Polar metabolites in mouse erythroleukemia (MEL) cells under low folate, SHIN1 or AICAR

Mouse erythroleukemia (MEL) cells, an erythroid progenitor-like line, were grown for 48 h in normal (2000 nM) or reduced (100 nM) folic acid. Cells in normal folate were also given SHIN1, an inhibitor of the serine hydroxymethyltransferases SHMT1/2 that feed one-carbon units into folate metabolism, or AICAR, an intermediate of de novo purine synthesis that builds up when folate-dependent purine synthesis stalls. Polar metabolites were then measured by HILIC LC-MS.

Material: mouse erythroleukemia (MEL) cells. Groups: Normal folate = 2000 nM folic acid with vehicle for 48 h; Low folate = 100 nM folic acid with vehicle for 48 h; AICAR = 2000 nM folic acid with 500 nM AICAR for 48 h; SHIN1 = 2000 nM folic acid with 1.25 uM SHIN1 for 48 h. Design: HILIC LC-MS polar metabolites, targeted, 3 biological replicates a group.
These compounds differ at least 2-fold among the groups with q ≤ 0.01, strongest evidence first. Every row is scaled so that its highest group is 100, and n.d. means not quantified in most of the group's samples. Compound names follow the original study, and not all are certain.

• Orotic acid: Normal folate = 1, Low folate = <1, AICAR = 100, SHIN1 = <1
• Hypoxanthine: Normal folate = 1, Low folate = 1, AICAR = 100, SHIN1 = <1
• Carbamoylaspartic acid: Normal folate = 5, Low folate = 3, AICAR = 100, SHIN1 = 3
• Ribose 1-phosphate: Normal folate = 29, Low folate = 77, AICAR = 6, SHIN1 = 100
• PRPP: Normal folate = 17, Low folate = 38, AICAR = 3, SHIN1 = 100
• Inosine: Normal folate = 15, Low folate = 11, AICAR = 100, SHIN1 = 5
• Phosphoethanolamine: Normal folate = 5, Low folate = 5, AICAR = 100, SHIN1 = 13
• AICAR: Normal folate = 5, Low folate = 9, AICAR = 100, SHIN1 = 10
• Sedoheptulose 7-phosphate: Normal folate = 100, Low folate = 92, AICAR = 23, SHIN1 = 9
• Serine: Normal folate = 9, Low folate = 16, AICAR = 17, SHIN1 = 100
• Tryptophan: Normal folate = 17, Low folate = 12, AICAR = 56, SHIN1 = 100
• Argininosuccinic acid: Normal folate = 100, Low folate = 91, AICAR = 15, SHIN1 = 17
• Cystathionine: Normal folate = 41, Low folate = 100, AICAR = 12, SHIN1 = 56
• Phenylalanine: Normal folate = 17, Low folate = 12, AICAR = 66, SHIN1 = 100
• 3-Phosphoglyceric acid: Normal folate = 47, Low folate = 56, AICAR = 23, SHIN1 = 100
• UDP: Normal folate = 79, Low folate = 100, AICAR = 18, SHIN1 = 85
• UDP-N-acetylglucosamine: Normal folate = 81, Low folate = 100, AICAR = 24, SHIN1 = 58
• Phosphoenolpyruvic acid: Normal folate = 35, Low folate = 40, AICAR = 24, SHIN1 = 100
• ADP-ribose: Normal folate = 100, Low folate = 89, AICAR = 25, SHIN1 = 46
• CDP: Normal folate = 90, Low folate = 100, AICAR = 22, SHIN1 = 51
• Aspartic acid: Normal folate = 32, Low folate = 39, AICAR = 100, SHIN1 = 90
• UTP: Normal folate = 75, Low folate = 100, AICAR = 22, SHIN1 = 79
• Fructose 1,6-bisphosphate: Normal folate = 91, Low folate = 100, AICAR = 33, SHIN1 = 55
• Lysine: Normal folate = 26, Low folate = 24, AICAR = 92, SHIN1 = 100
• UMP: Normal folate = 89, Low folate = 100, AICAR = 23, SHIN1 = 80
• CDP-choline: Normal folate = 28, Low folate = 40, AICAR = 100, SHIN1 = 94
• Histidine: Normal folate = 54, Low folate = 49, AICAR = 35, SHIN1 = 100
• CTP: Normal folate = 76, Low folate = 100, AICAR = 26, SHIN1 = 51
• dATP: Normal folate = 60, Low folate = 60, AICAR = 100, SHIN1 = 25
• 2,3-Bisphosphoglyceric acid: Normal folate = 60, Low folate = 100, AICAR = 31, SHIN1 = 56
• Pantothenic acid: Normal folate = 33, Low folate = 40, AICAR = 41, SHIN1 = 100
• Fumaric acid: Normal folate = 92, Low folate = 100, AICAR = 48, SHIN1 = 40
• Cystine: Normal folate = 30, Low folate = 35, AICAR = 100, SHIN1 = 86
• 6-Phosphogluconic acid: Normal folate = 90, Low folate = 100, AICAR = 33, SHIN1 = 72
• Malic acid: Normal folate = 99, Low folate = 100, AICAR = 50, SHIN1 = 47
• Creatine: Normal folate = 59, Low folate = 42, AICAR = 34, SHIN1 = 100
• Glycerophosphocholine: Normal folate = 100, Low folate = 80, AICAR = 83, SHIN1 = 44
• S-Adenosylhomocysteine: Normal folate = 43, Low folate = 42, AICAR = 100, SHIN1 = 41
• Methionine: Normal folate = 36, Low folate = 43, AICAR = 72, SHIN1 = 100
• Cysteic acid: Normal folate = 83, Low folate = 100, AICAR = 23, SHIN1 = 69
• Kynurenine: Normal folate = 100, Low folate = 97, AICAR = 27, SHIN1 = 80
• ADP: Normal folate = 100, Low folate = 77, AICAR = 52, SHIN1 = 41
• N-Formylmethionine: Normal folate = 42, Low folate = 100, AICAR = 23, SHIN1 = 19
• Threonine: Normal folate = 59, Low folate = 50, AICAR = 64, SHIN1 = 100
• ATP: Normal folate = 75, Low folate = 72, AICAR = 100, SHIN1 = 35
• GTP: Normal folate = 88, Low folate = 100, AICAR = 100, SHIN1 = 50

The AICAR-treated cells stand out, with large rises in the pyrimidine precursors orotic acid and carbamoylaspartic acid and lower UTP, CTP and UDP, which points to a block in pyrimidine synthesis. They also have more inosine and hypoxanthine, in keeping with the supplement being converted to purine breakdown products, and their high AICAR level partly reflects the added compound itself. SHIN1 raises serine, as expected when SHMT cannot consume it, along with PRPP and ribose 1-phosphate, whereas the low-folate profile stays close to the normal-folate control for most rows.